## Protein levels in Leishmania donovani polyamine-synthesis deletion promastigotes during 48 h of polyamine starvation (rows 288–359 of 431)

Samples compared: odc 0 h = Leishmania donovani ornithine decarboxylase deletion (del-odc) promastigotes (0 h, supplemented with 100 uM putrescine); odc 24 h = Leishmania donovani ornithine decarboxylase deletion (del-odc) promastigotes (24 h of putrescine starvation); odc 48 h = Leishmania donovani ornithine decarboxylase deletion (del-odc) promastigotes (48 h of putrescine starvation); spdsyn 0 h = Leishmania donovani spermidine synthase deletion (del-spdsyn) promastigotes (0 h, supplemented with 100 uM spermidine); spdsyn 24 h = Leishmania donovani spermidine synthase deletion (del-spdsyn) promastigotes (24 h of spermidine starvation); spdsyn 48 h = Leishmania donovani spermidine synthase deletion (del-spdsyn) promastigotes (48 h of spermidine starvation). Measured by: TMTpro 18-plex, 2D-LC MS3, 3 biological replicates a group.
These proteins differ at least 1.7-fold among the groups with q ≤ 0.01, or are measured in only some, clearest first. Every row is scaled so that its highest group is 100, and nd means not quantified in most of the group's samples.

* LDBPK_110530 – Glycosyltransferase 61 catalytic domain-containing protein [E9BAP1]; odc 0 h = 100, odc 24 h = 59, odc 48 h = 44, spdsyn 0 h = 56, spdsyn 24 h = 59, spdsyn 48 h = 58
* LDBPK_240590 – Hypothetical predicted transmembrane protein [E9BGS1]; odc 0 h = 80, odc 24 h = 69, odc 48 h = 47, spdsyn 0 h = 100, spdsyn 24 h = 100, spdsyn 48 h = 70
* LDBPK_350320 – Serine palmitoyltransferase, putative [E9BRR4]; odc 0 h = 100, odc 24 h = 66, odc 48 h = 52, spdsyn 0 h = 81, spdsyn 24 h = 73, spdsyn 48 h = 72
* LDBPK_332070 – Ribosomal protein L37 [E9BQD7]; odc 0 h = 100, odc 24 h = 70, odc 48 h = 46, spdsyn 0 h = 91, spdsyn 24 h = 77, spdsyn 48 h = 73
* LDBPK_170950 – Uncharacterized protein [E9BDB6]; odc 0 h = 100, odc 24 h = 66, odc 48 h = 53, spdsyn 0 h = 75, spdsyn 24 h = 84, spdsyn 48 h = 57
* LDBPK_262560 – Serine/threonine-protein phosphatase [E9BIR7]; odc 0 h = 95, odc 24 h = 72, odc 48 h = 46, spdsyn 0 h = 100, spdsyn 24 h = 84, spdsyn 48 h = 74
* LDBPK_040920 – Uncharacterized protein [E9B857]; odc 0 h = 100, odc 24 h = 78, odc 48 h = 57, spdsyn 0 h = 97, spdsyn 24 h = 91, spdsyn 48 h = 85
* LDBPK_060580 – Deoxyuridine triphosphatase, putative [E9B8R8]; odc 0 h = 80, odc 24 h = 67, odc 48 h = 54, spdsyn 0 h = 100, spdsyn 24 h = 83, spdsyn 48 h = 85
* LDBPK_170670 – Acyl CoA binding protein, putative [E9BD88]; odc 0 h = 56, odc 24 h = 65, odc 48 h = 44, spdsyn 0 h = 84, spdsyn 24 h = 85, spdsyn 48 h = 100
* LDBPK_210070 – Uncharacterized protein [E9BEZ2]; odc 0 h = 51, odc 24 h = 77, odc 48 h = 86, spdsyn 0 h = 56, spdsyn 24 h = 74, spdsyn 48 h = 100
* LDBPK_333100 – Uncharacterized protein [E9BPP8]; odc 0 h = 59, odc 24 h = 64, odc 48 h = 55, spdsyn 0 h = 80, spdsyn 24 h = 86, spdsyn 48 h = 100
* LDBPK_150350 – Ecotin, putative [E9BC76]; odc 0 h = 85, odc 24 h = 65, odc 48 h = 47, spdsyn 0 h = 100, spdsyn 24 h = 83, spdsyn 48 h = 71
* LDBPK_313060 – NAD(+) diphosphatase [E9BN76]; odc 0 h = 51, odc 24 h = 74, odc 48 h = 100, spdsyn 0 h = 64, spdsyn 24 h = 76, spdsyn 48 h = 88
* LDBPK_361300 – Uncharacterized protein [E9BTI9]; odc 0 h = 100, odc 24 h = 40, odc 48 h = 40, spdsyn 0 h = 35, spdsyn 24 h = 37, spdsyn 48 h = 43
* LDBPK_260410 – Pseudouridylate synthase-like protein [E9BI54]; odc 0 h = 75, odc 24 h = 89, odc 48 h = 100, spdsyn 0 h = 57, spdsyn 24 h = 64, spdsyn 48 h = 67
* LDBPK_230980 – Actin interacting protein-like protein [E9BGB7]; odc 0 h = 82, odc 24 h = 92, odc 48 h = 100, spdsyn 0 h = 57, spdsyn 24 h = 63, spdsyn 48 h = 68
* LDBPK_281050 – 40S ribosomal protein S14 [E9BKE3]; odc 0 h = 100, odc 24 h = 76, odc 48 h = 53, spdsyn 0 h = 85, spdsyn 24 h = 79, spdsyn 48 h = 69
* LDBPK_364240 – Tetratricopeptide SHNi-TPR domain-containing protein [E9BUD2]; odc 0 h = 92, odc 24 h = 75, odc 48 h = 57, spdsyn 0 h = 96, spdsyn 24 h = 100, spdsyn 48 h = 84
* LDBPK_101380 – Uncharacterized protein [E9BAI0]; odc 0 h = 88, odc 24 h = 77, odc 48 h = 100, spdsyn 0 h = 50, spdsyn 24 h = 52, spdsyn 48 h = 51
* LDBPK_332980 – Uncharacterized protein [E9BPN6]; odc 0 h = 78, odc 24 h = 55, odc 48 h = 53, spdsyn 0 h = 100, spdsyn 24 h = 69, spdsyn 48 h = 63
* LDBPK_070640 – Sel1 repeat family protein [E9B957]; odc 0 h = 100, odc 24 h = 82, odc 48 h = 43, spdsyn 0 h = 82, spdsyn 24 h = 78, spdsyn 48 h = 64
* LDBPK_040590 – Ankyrin repeats (3 copies) family protein [E9B824]; odc 0 h = 82, odc 24 h = 73, odc 48 h = 51, spdsyn 0 h = 100, spdsyn 24 h = 96, spdsyn 48 h = 69
* LDBPK_120590 – PriCT_2 domain-containing protein [E9BB39]; odc 0 h = 97, odc 24 h = 100, odc 48 h = 78, spdsyn 0 h = 75, spdsyn 24 h = 65, spdsyn 48 h = 54
* LDBPK_231780 – RING-type domain-containing protein [E9BGJ2]; odc 0 h = 100, odc 24 h = 78, odc 48 h = 60, spdsyn 0 h = 77, spdsyn 24 h = 67, spdsyn 48 h = 53
* LDBPK_010010 – Uncharacterized protein [E9B766]; odc 0 h = 52, odc 24 h = 55, odc 48 h = 63, spdsyn 0 h = 95, spdsyn 24 h = 86, spdsyn 48 h = 100
* LDBPK_131040 – AB hydrolase-1 domain-containing protein [E9BBH8]; odc 0 h = 57, odc 24 h = 83, odc 48 h = 100, spdsyn 0 h = 67, spdsyn 24 h = 72, spdsyn 48 h = 85
* LDBPK_230220 – Endoribonuclease L-PSP (Pb5), putative [E9BG42]; odc 0 h = 100, odc 24 h = 89, odc 48 h = 94, spdsyn 0 h = 65, spdsyn 24 h = 56, spdsyn 48 h = 60
* LDBPK_171540 – Uncharacterized protein [E9BDH6]; odc 0 h = 100, odc 24 h = 59, odc 48 h = 52, spdsyn 0 h = 79, spdsyn 24 h = 64, spdsyn 48 h = 59
* LDBPK_323280 – ATP-binding cassette protein subfamily B, member 3, putative [E9BP78]; odc 0 h = 50, odc 24 h = 60, odc 48 h = 87, spdsyn 0 h = 72, spdsyn 24 h = 83, spdsyn 48 h = 100
* LDBPK_310950 – Sodium stibogluconate resistance protein, putative [E9BML9]; odc 0 h = 63, odc 24 h = 73, odc 48 h = 56, spdsyn 0 h = 89, spdsyn 24 h = 100, spdsyn 48 h = 85
* LDBPK_140180 – Carboxypeptidase, putative [E9BBQ3]; odc 0 h = 100, odc 24 h = 49, odc 48 h = 41, spdsyn 0 h = 97, spdsyn 24 h = 53, spdsyn 48 h = 45
* LDBPK_131560 – Uncharacterized protein [E9BBL9]; odc 0 h = 50, odc 24 h = 68, odc 48 h = 59, spdsyn 0 h = 49, spdsyn 24 h = 100, spdsyn 48 h = 75
* LDBPK_302210 – C3H1-type domain-containing protein [E9BLW4]; odc 0 h = 77, odc 24 h = 63, odc 48 h = 40, spdsyn 0 h = 91, spdsyn 24 h = 100, spdsyn 48 h = 63
* LDBPK_262020 – Uncharacterized protein [E9BIL3]; odc 0 h = 100, odc 24 h = 70, odc 48 h = 54, spdsyn 0 h = 87, spdsyn 24 h = 96, spdsyn 48 h = 83
* LDBPK_354770 – MCAK-like kinesin, putative [E9BSZ6]; odc 0 h = 90, odc 24 h = 62, odc 48 h = 52, spdsyn 0 h = 100, spdsyn 24 h = 82, spdsyn 48 h = 69
* LDBPK_230810 – Uncharacterized protein [E9BGA0]; odc 0 h = 100, odc 24 h = 83, odc 48 h = 85, spdsyn 0 h = 71, spdsyn 24 h = 58, spdsyn 48 h = 56
* LDBPK_151610 – Radical SAM core domain-containing protein [E9BCK0]; odc 0 h = 99, odc 24 h = 67, odc 48 h = 56, spdsyn 0 h = 100, spdsyn 24 h = 82, spdsyn 48 h = 77
* LDBPK_311030 – RRM domain-containing protein [E9BMM8]; odc 0 h = 58, odc 24 h = 100, odc 48 h = 72, spdsyn 0 h = 55, spdsyn 24 h = 65, spdsyn 48 h = 55
* LDBPK_040070 – DNA topoisomerase type IB small subunit [E9B7X3]; odc 0 h = 94, odc 24 h = 51, odc 48 h = 35, spdsyn 0 h = 100, spdsyn 24 h = 67, spdsyn 48 h = 47
* LDBPK_230860 – 3-ketoacyl-CoA thiolase-like protein [E9BGA5]; odc 0 h = 100, odc 24 h = 84, odc 48 h = 96, spdsyn 0 h = 58, spdsyn 24 h = 55, spdsyn 48 h = 58
* LDBPK_302560 – ADF-H domain-containing protein [E9BLZ9]; odc 0 h = 53, odc 24 h = 64, odc 48 h = 70, spdsyn 0 h = 71, spdsyn 24 h = 78, spdsyn 48 h = 100
* LDBPK_220210 – Uncharacterized protein [E9BFP0]; odc 0 h = 76, odc 24 h = 79, odc 48 h = 44, spdsyn 0 h = 100, spdsyn 24 h = 96, spdsyn 48 h = 84
* LDBPK_343970 – Uncharacterized protein [E9BRJ5]; odc 0 h = 100, odc 24 h = 67, odc 48 h = 42, spdsyn 0 h = 87, spdsyn 24 h = 74, spdsyn 48 h = 53
* LDBPK_303610 – Cytochrome p450-like protein [E9BMA4]; odc 0 h = 100, odc 24 h = 64, odc 48 h = 52, spdsyn 0 h = 83, spdsyn 24 h = 90, spdsyn 48 h = 82
* LDBPK_321100 – Uncharacterized protein [E9BNL3]; odc 0 h = 96, odc 24 h = 67, odc 48 h = 54, spdsyn 0 h = 100, spdsyn 24 h = 94, spdsyn 48 h = 93
* LDBPK_311210 – Cytochrome b5 heme-binding domain-containing protein [E9BMP5]; odc 0 h = 63, odc 24 h = 76, odc 48 h = 49, spdsyn 0 h = 63, spdsyn 24 h = 77, spdsyn 48 h = 100
* LDBPK_340530 – Phosphoglycan beta 1,2 arabinosyltransferase, (SCA like) [E9BQK7]; odc 0 h = 40, odc 24 h = 66, odc 48 h = 76, spdsyn 0 h = 67, spdsyn 24 h = 71, spdsyn 48 h = 100
* LDBPK_061360 – CLN3 family protein [E9B8Z6]; odc 0 h = 91, odc 24 h = 67, odc 48 h = 53, spdsyn 0 h = 100, spdsyn 24 h = 87, spdsyn 48 h = 84
* LDBPK_364000 – Aminomethyltransferase [E9BUA8]; odc 0 h = 55, odc 24 h = 66, odc 48 h = 91, spdsyn 0 h = 65, spdsyn 24 h = 77, spdsyn 48 h = 100
* LDBPK_361090 – Uncharacterized protein [E9BTG9]; odc 0 h = 100, odc 24 h = 89, odc 48 h = 91, spdsyn 0 h = 70, spdsyn 24 h = 54, spdsyn 48 h = 51
* LDBPK_041020 – rRNA biogenesis protein RRP36 [E9B867]; odc 0 h = 98, odc 24 h = 60, odc 48 h = 48, spdsyn 0 h = 100, spdsyn 24 h = 80, spdsyn 48 h = 73
* LDBPK_010290 – COX assembly mitochondrial protein [E9B793]; odc 0 h = 90, odc 24 h = 72, odc 48 h = 55, spdsyn 0 h = 100, spdsyn 24 h = 90, spdsyn 48 h = 84
* LDBPK_110820 – Uncharacterized protein [E9BAS0]; odc 0 h = 100, odc 24 h = 66, odc 48 h = 52, spdsyn 0 h = 92, spdsyn 24 h = 73, spdsyn 48 h = 56
* LDBPK_262680 – Uncharacterized protein [E9BIS9]; odc 0 h = 78, odc 24 h = 60, odc 48 h = 44, spdsyn 0 h = 100, spdsyn 24 h = 94, spdsyn 48 h = 90
* LDBPK_343630 – Uncharacterized protein [E9BRG1]; odc 0 h = 89, odc 24 h = 74, odc 48 h = 56, spdsyn 0 h = 100, spdsyn 24 h = 97, spdsyn 48 h = 94
* LDBPK_041160 – Uncharacterized protein [E9B881]; odc 0 h = 84, odc 24 h = 81, odc 48 h = 50, spdsyn 0 h = 84, spdsyn 24 h = 94, spdsyn 48 h = 100
* LDBPK_310090 – C3H1-type domain-containing protein [E9BMD1]; odc 0 h = 94, odc 24 h = 79, odc 48 h = 51, spdsyn 0 h = 100, spdsyn 24 h = 97, spdsyn 48 h = 64
* LDBPK_231110 – Uncharacterized protein [E9BGC9]; odc 0 h = 49, odc 24 h = 58, odc 48 h = 48, spdsyn 0 h = 49, spdsyn 24 h = 100, spdsyn 48 h = 62
* LDBPK_291310 – Uncharacterized protein [E9BKS7]; odc 0 h = 99, odc 24 h = 73, odc 48 h = 46, spdsyn 0 h = 100, spdsyn 24 h = 84, spdsyn 48 h = 95
* LDBPK_353530 – Uncharacterized protein [E9BSM4]; odc 0 h = 100, odc 24 h = 82, odc 48 h = 78, spdsyn 0 h = 74, spdsyn 24 h = 57, spdsyn 48 h = 50
* LDBPK_271060 – Protein phosphatase [E9BJ40]; odc 0 h = 56, odc 24 h = 84, odc 48 h = 94, spdsyn 0 h = 74, spdsyn 24 h = 93, spdsyn 48 h = 100
* LDBPK_090250 – Kinesin, putative [E9B9R1]; odc 0 h = 96, odc 24 h = 100, odc 48 h = 57, spdsyn 0 h = 76, spdsyn 24 h = 78, spdsyn 48 h = 77
* LDBPK_290180 – Uncharacterized protein [E9BKG4]; odc 0 h = 94, odc 24 h = 78, odc 48 h = 52, spdsyn 0 h = 100, spdsyn 24 h = 99, spdsyn 48 h = 80
* LDBPK_303140 – Uncharacterized protein [E9BM57]; odc 0 h = 40, odc 24 h = 57, odc 48 h = 71, spdsyn 0 h = 47, spdsyn 24 h = 100, spdsyn 48 h = 71
* LDBPK_120820 – RING-type domain-containing protein [E9BB64]; odc 0 h = 100, odc 24 h = 52, odc 48 h = 44, spdsyn 0 h = 75, spdsyn 24 h = 65, spdsyn 48 h = 64
* LDBPK_352840 – Uncharacterized protein [E9BSF4]; odc 0 h = 51, odc 24 h = 39, odc 48 h = 59, spdsyn 0 h = 76, spdsyn 24 h = 77, spdsyn 48 h = 100
* LDBPK_100840 – DFRP_C domain-containing protein [E9BAC9]; odc 0 h = 100, odc 24 h = 78, odc 48 h = 49, spdsyn 0 h = 97, spdsyn 24 h = 90, spdsyn 48 h = 86
* LDBPK_071010 – Uncharacterized protein [E9B992]; odc 0 h = 58, odc 24 h = 51, odc 48 h = 52, spdsyn 0 h = 53, spdsyn 24 h = 100, spdsyn 48 h = 59
* LDBPK_120150 – Leucine rich repeat family protein [E9BAZ0]; odc 0 h = 100, odc 24 h = 71, odc 48 h = 68, spdsyn 0 h = 57, spdsyn 24 h = 54, spdsyn 48 h = 56
* LDBPK_331890 – Histone-lysine N-methyltransferase, H3 lysine-79 specific [E9BQB9]; odc 0 h = 69, odc 24 h = 57, odc 48 h = 64, spdsyn 0 h = 81, spdsyn 24 h = 96, spdsyn 48 h = 100
* LDBPK_150540 – Ecotin, putative [E9BC95]; odc 0 h = 71, odc 24 h = 67, odc 48 h = 54, spdsyn 0 h = 100, spdsyn 24 h = 76, spdsyn 48 h = 71
* LDBPK_322120 – Uncharacterized protein [E9BNW4]; odc 0 h = 53, odc 24 h = 100, odc 48 h = 45, spdsyn 0 h = 69, spdsyn 24 h = 92, spdsyn 48 h = 65